# Staphylococcus epidermidis RP62A proteome in wild-type, abfR deletion and abfR-reconstituted strains

Staphylococcus epidermidis RP62A is a biofilm-forming strain used to study device-associated infections. AbfR is a MarR-family transcription factor that senses oxidation and regulates bacterial aggregation and biofilm formation. Stationary-phase cultures of the wild type, an abfR deletion mutant and the mutant reconstituted with abfR were compared, so proteins controlled by AbfR should shift in the mutant and return toward wild-type levels when the gene is restored.

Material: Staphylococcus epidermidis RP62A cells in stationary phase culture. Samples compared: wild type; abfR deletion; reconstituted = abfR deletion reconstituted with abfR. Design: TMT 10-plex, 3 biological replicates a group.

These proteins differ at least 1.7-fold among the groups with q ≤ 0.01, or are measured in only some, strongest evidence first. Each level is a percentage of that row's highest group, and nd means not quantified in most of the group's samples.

SERP2196 (Transcriptional regulator, MarR family) [Q5HKZ1]: wild type = 8, abfR deletion = 4, reconstituted = 100; bsaA (Glutathione peroxidase homolog BsaA) [Q5HKZ3]: wild type = 8, abfR deletion = 100, reconstituted = 8; SERP2195 (Alpha keto acid dehydrogenase complex, E3 component, lipoamide dehydrogenase, putative) [Q5HKZ2]: wild type = 10, abfR deletion = 100, reconstituted = 4; icaA (Poly-beta-1,6-N-acetyl-D-glucosamine synthase) [Q5HKQ0]: wild type = 14, abfR deletion = 100, reconstituted = 13; icaB (Poly-beta-1,6-N-acetyl-D-glucosamine N-deacetylase) [Q5HKP8]: wild type = 14, abfR deletion = 100, reconstituted = 16; SERP1428 (Immunodominant staphylococcal antigen B) [Q5HN44]: wild type = 100, abfR deletion = 6, reconstituted = 70; SERP0306 (Iron compound ABC transporter, ATP-binding protein) [Q5HR87]: wild type = 12, abfR deletion = 100, reconstituted = 19; argG (Argininosuccinate synthase) [Q5HQK0]: wild type = 100, abfR deletion = 12, reconstituted = 50.
SERP0701 (UPF0358 protein SERP0701) [Q5HQ56]: wild type = 23, abfR deletion = 100, reconstituted = 20; ecpA (Extracellular cysteine protease) [Q5HKF6]: wild type = 100, abfR deletion = 15, reconstituted = 71; SERP1945 (Drug transporter, putative) [Q5HLP0]: wild type = 100, abfR deletion = 97, reconstituted = 33; SERP2263 (N-acetylmuramoyl-L-alanine amidase domain protein) [Q5HKS9]: wild type = 22, abfR deletion = 100, reconstituted = 30; nrdI (Protein NrdI) [Q5HR00]: wild type = 25, abfR deletion = 100, reconstituted = 28; SERP1777 (Iron compound ABC transporter, iron compound-binding protein) [Q5HM52]: wild type = 36, abfR deletion = 100, reconstituted = 33; SERP1362 (Uncharacterized protein) [Q5HNA8]: wild type = 100, abfR deletion = 21, reconstituted = 78; argH (Argininosuccinate lyase) [Q5HQK1]: wild type = 100, abfR deletion = 22, reconstituted = 60.
SERP1946 (Transcriptional regulator, TetR family) [Q5HLN9]: wild type = 90, abfR deletion = 100, reconstituted = 37; SERP0457 (Uncharacterized protein) [Q5HQU0]: wild type = 100, abfR deletion = 29, reconstituted = 76; SERP1944 (Quinolone resistance protein NorB) [Q5HLP1]: wild type = 68, abfR deletion = 100, reconstituted = 35; ribE (Riboflavin synthase) [Q5HNE2]: wild type = 100, abfR deletion = 15, reconstituted = 60; SERP0949 (Transferrin receptor) [Q5HPG3]: wild type = 40, abfR deletion = 100, reconstituted = 37; SERP1748 (Dps family protein) [Q5HM81]: wild type = 100, abfR deletion = 35, reconstituted = 90; perR (Peroxide-responsive repressor PerR) [Q5HN74]: wild type = 35, abfR deletion = 100, reconstituted = 37; agrA (Accessory gene regulator protein A) [Q5HMY2]: wild type = 100, abfR deletion = 37, reconstituted = 96.
ldh (L-lactate dehydrogenase) [Q5HL31]: wild type = 37, abfR deletion = 100, reconstituted = 44; cysI (Sulfite reductase [NADPH] hemoprotein beta-component) [Q5HKZ7]: wild type = 85, abfR deletion = 46, reconstituted = 100; isaA (Probable transglycosylase IsaA) [Q5HL49]: wild type = 37, abfR deletion = 100, reconstituted = 48; SERP1395 (Amino acid ABC transporter, permease/amino acid-binding protein, putative) [Q5HN77]: wild type = 100, abfR deletion = 22, reconstituted = 75; SERP1229 (DNA-3-methyladenine glycosylase I, putative) [Q5HNN8]: wild type = 100, abfR deletion = 43, reconstituted = 82; SERP1908 (Uncharacterized protein) [Q5HLS4]: wild type = 100, abfR deletion = 39, reconstituted = 91; SERP1420 (YtxH domain-containing protein) [Q5HN52]: wild type = 100, abfR deletion = 47, reconstituted = 92; copZ (Copper chaperone CopZ) [Q5HL55]: wild type = 47, abfR deletion = 100, reconstituted = 45.
SERP1478 (Transcriptional regulator, GntR family) [Q5HMZ7]: wild type = 100, abfR deletion = 48, reconstituted = 81; ftnA (Bacterial non-heme ferritin) [Q5HN41]: wild type = 100, abfR deletion = 43, reconstituted = 99; SERP2380 (Quinolone resistance protein NorB) [Q5HKG5]: wild type = 100, abfR deletion = 36, reconstituted = 81; narH (Respiratory nitrate reductase, beta subunit) [Q5HLK1]: wild type = 93, abfR deletion = 48, reconstituted = 100; SERP0981 (VOC family protein) [Q5HPD1]: wild type = 48, abfR deletion = 100, reconstituted = 54; SERP1900 (PTS system MurNAc-GlcNAc-specific EIIBC component) [Q5HLT2]: wild type = 100, abfR deletion = 47, reconstituted = 87; icaR (Biofilm operon icaADBC HTH-type negative transcriptional regulator IcaR) [Q5HKQ1]: wild type = 100, abfR deletion = 48, reconstituted = 94; hutG (Formimidoylglutamase) [Q5HLR4]: wild type = 85, abfR deletion = 45, reconstituted = 100.
SERP1901 (Phosphosugar-binding transcriptional regulator, RpiR family) [Q5HLT1]: wild type = 100, abfR deletion = 48, reconstituted = 86; SERP2008 (Cation efflux family protein) [Q5HLH9]: wild type = 96, abfR deletion = 47, reconstituted = 100; feoB (Ferrous iron transport protein B) [Q5HL61]: wild type = 61, abfR deletion = 100, reconstituted = 44; sarZ (HTH-type transcriptional regulator SarZ) [Q5HLK8]: wild type = 49, abfR deletion = 100, reconstituted = 56; narI (Respiratory nitrate reductase, gamma subunit) [Q5HLK3]: wild type = 93, abfR deletion = 48, reconstituted = 100; gpxA-1 (Glutathione peroxidase) [Q5HPN6]: wild type = 100, abfR deletion = 48, reconstituted = 83; SERP1778 (Alanine racemase N-terminal domain-containing protein) [Q5HM51]: wild type = 50, abfR deletion = 100, reconstituted = 53; narG (nitrate reductase (quinone)) [Q5HLK0]: wild type = 100, abfR deletion = 50, reconstituted = 100.
SERP0732 (succinate dehydrogenase) [Q5HQ25]: wild type = 86, abfR deletion = 40, reconstituted = 100; dltC (D-alanyl carrier protein) [Q5HQM8]: wild type = 46, abfR deletion = 100, reconstituted = 59; ahpC (Alkyl hydroperoxide reductase C) [Q5HRY1]: wild type = 96, abfR deletion = 52, reconstituted = 100; infA (Translation initiation factor IF-1) [Q5HM21]: wild type = 49, abfR deletion = 100, reconstituted = 51; dapE (Probable succinyl-diaminopimelate desuccinylase) [Q5HKI1]: wild type = 83, abfR deletion = 39, reconstituted = 100; SERP1287 (Aminotransferase, class V) [Q5HNI2]: wild type = 100, abfR deletion = 50, reconstituted = 94; mnhC1 (Na(+)/H(+) antiporter subunit C1) [Q5HQL2]: wild type = 53, abfR deletion = 100, reconstituted = 57; SERP1383 (Transcriptional regulator, Cro/CI family) [Q5HN89]: wild type = 39, abfR deletion = 100, reconstituted = 51.
SERP1742 (DoxX family membrane protein) [Q5HM87]: wild type = 100, abfR deletion = 44, reconstituted = 83; cysC (Adenylyl-sulfate kinase) [Q5HL02]: wild type = 76, abfR deletion = 51, reconstituted = 100; SERP0883 (Aromatic amino acid beta-eliminating lyase/threonine aldolase domain-containing protein) [Q5HPM7]: wild type = 100, abfR deletion = 50, reconstituted = 88; SERP1972 (Transcriptional regulator, AraC family) [Q5HLL5]: wild type = 100, abfR deletion = 50, reconstituted = 76; SERP1144 (Threonylcarbamoyladenosine tRNA methylthiotransferase MtaB) [Q5HNX0]: wild type = 42, abfR deletion = 100, reconstituted = 62; dagK (Diacylglycerol kinase) [Q5HN36]: wild type = 54, abfR deletion = 100, reconstituted = 58; SERP0402 (Iron compound ABC transporter, ATP-binding protein) [Q5HQZ4]: wild type = 56, abfR deletion = 100, reconstituted = 54; secA2 (Protein translocase subunit SecA 2) [Q5HKR6]: wild type = 98, abfR deletion = 51, reconstituted = 100.
SERP1009 (Probable queuosine precursor transporter) [Q5HPA4]: wild type = 50, abfR deletion = 100, reconstituted = 63; SERP1939 (Thioesterase) [Q5HLP6]: wild type = 100, abfR deletion = 51, reconstituted = 98; SERP1469 (Peptidase C45 hydrolase domain-containing protein) [Q5HN05]: wild type = 100, abfR deletion = 49, reconstituted = 95; hfq (RNA-binding protein Hfq) [Q5HPN7]: wild type = 99, abfR deletion = 53, reconstituted = 100; SERP1064 (Oxidoreductase, short-chain dehydrogenase/reductase family) [Q5HP49]: wild type = 100, abfR deletion = 52, reconstituted = 94; SERP2044 (Uncharacterized protein) [Q5HLE3]: wild type = 100, abfR deletion = 53, reconstituted = 89; queE (7-carboxy-7-deazaguanine synthase) [Q5HR22]: wild type = 53, abfR deletion = 100, reconstituted = 52; SERP1474 (Phenol-soluble modulin export ABC transporter permease subunit PmtD) [Q5HN01]: wild type = 100, abfR deletion = 50, reconstituted = 80.
arcB-2 (Ornithine carbamoyltransferase) [Q5HKJ4]: wild type = 90, abfR deletion = 38, reconstituted = 100; queC (7-cyano-7-deazaguanine synthase) [Q5HR20]: wild type = 57, abfR deletion = 100, reconstituted = 61; SERP0525 (UPF0349 protein SERP0525) [Q5HQM3]: wild type = 96, abfR deletion = 55, reconstituted = 100; SERP0079 (Glyoxalase/fosfomycin resistance/dioxygenase domain-containing protein) [Q5HRW3]: wild type = 97, abfR deletion = 52, reconstituted = 100; nirB (Nitrite reductase [NAD(P)H], large subunit) [Q5HLJ7]: wild type = 85, abfR deletion = 57, reconstituted = 100; SERP0241 (UPF0741 protein SERP0241) [Q5HRF2]: wild type = 97, abfR deletion = 47, reconstituted = 100; ybeY (Endoribonuclease YbeY) [Q5HNX7]: wild type = 63, abfR deletion = 100, reconstituted = 50; SERP2188 (precorrin-2 dehydrogenase) [Q5HKZ9]: wild type = 83, abfR deletion = 56, reconstituted = 100.
cysH (Adenosine 5'-phosphosulfate reductase) [Q5HKZ5]: wild type = 74, abfR deletion = 55, reconstituted = 100; pflA (Pyruvate formate-lyase-activating enzyme) [Q5HKI0]: wild type = 47, abfR deletion = 100, reconstituted = 79; SERP1156 (ComE operon protein 2) [Q5HNV8]: wild type = 100, abfR deletion = 56, reconstituted = 83; SERP1007 (Scaffold protein Nfu/NifU N-terminal domain-containing protein) [Q5HPA6]: wild type = 60, abfR deletion = 100, reconstituted = 57; SERP2469 (Alcohol dehydrogenase, zinc-containing) [Q5HK81]: wild type = 100, abfR deletion = 45, reconstituted = 81; SERP2048 (Peptidase, M20/M25/M40 family) [Q5HLD9]: wild type = 100, abfR deletion = 46, reconstituted = 91; rsfS (Ribosomal silencing factor RsfS) [Q5HNV5]: wild type = 54, abfR deletion = 100, reconstituted = 70; SERP2111 (Thioredoxin, putative) [Q5HL76]: wild type = 63, abfR deletion = 100, reconstituted = 57.
acnA (Aconitate hydratase A) [Q5HPJ0]: wild type = 100, abfR deletion = 50, reconstituted = 98; SERP2112 (Alcohol dehydrogenase, zinc-containing) [Q5HL75]: wild type = 100, abfR deletion = 54, reconstituted = 94; SERP1350 (Oxidoreductase, aldo/keto reductase family) [Q5HNC0]: wild type = 87, abfR deletion = 53, reconstituted = 100; SERP2149 (Zinc-ribbon domain-containing protein) [Q5HL38]: wild type = 100, abfR deletion = 58, reconstituted = 89; rocD (Ornithine aminotransferase) [Q5HQK4]: wild type = 100, abfR deletion = 46, reconstituted = 52; SERP0099 (Lipoprotein) [Q5HRU3]: wild type = 89, abfR deletion = 52, reconstituted = 100; SERP2212 (Conserved domain protein) [Q5HKX5]: wild type = 96, abfR deletion = 47, reconstituted = 100; SERP2381 (Urocanate reductase) [Q5HKG4]: wild type = 100, abfR deletion = 55, reconstituted = 98.
narJ (Respiratory nitrate reductase, delta subunit) [Q5HLK2]: wild type = 88, abfR deletion = 56, reconstituted = 100; SERP0738 (Phenol soluble modulin beta 1) [Q5HQ19]: wild type = 49, abfR deletion = 100, reconstituted = 57; azo1 (FMN-dependent NADPH-azoreductase) [Q5HRI7]: wild type = 56, abfR deletion = 100, reconstituted = 86; glpK (Glycerol kinase) [Q5HPP1]: wild type = 62, abfR deletion = 100, reconstituted = 55; ssaA1 (Staphylococcal secretory antigen SsaA) [Q5HLV2]: wild type = 55, abfR deletion = 100, reconstituted = 77; oppA (Oligopeptide ABC transporter, oligopeptide-binding protein) [Q5HQH5]: wild type = 100, abfR deletion = 55, reconstituted = 89; SERP2148 (Membrane-associated protein) [Q5HL39]: wild type = 100, abfR deletion = 57, reconstituted = 82; gldA (Glycerol dehydrogenase) [Q5HKJ8]: wild type = 100, abfR deletion = 55, reconstituted = 82.
SERP2334 (Major facilitator superfamily protein) [Q5HKL0]: wild type = 53, abfR deletion = 100, reconstituted = 60; SERP1415 (Radical SAM superfamily domain protein) [Q5HN57]: wild type = 53, abfR deletion = 100, reconstituted = 77; arcR (HTH-type transcriptional regulator ArcR) [Q5HKU6]: wild type = 58, abfR deletion = 100, reconstituted = 55; SERP1909 (PTS system, IIBC components) [Q5HLS3]: wild type = 100, abfR deletion = 54, reconstituted = 92.

The MarR-family regulator SERP2196 is lowest in the deletion and highest in the reconstituted strain, consistent with it being AbfR expressed from a complementation construct. The neighbouring E3 component SERP2195, the biofilm polysaccharide enzymes IcaA and IcaB, and the oxidative-stress proteins BsaA and PerR peak in the deletion and fall back in the reconstituted strain. The arginine biosynthesis enzymes ArgG and ArgH are lower in the deletion, and only partly restored by reconstitution.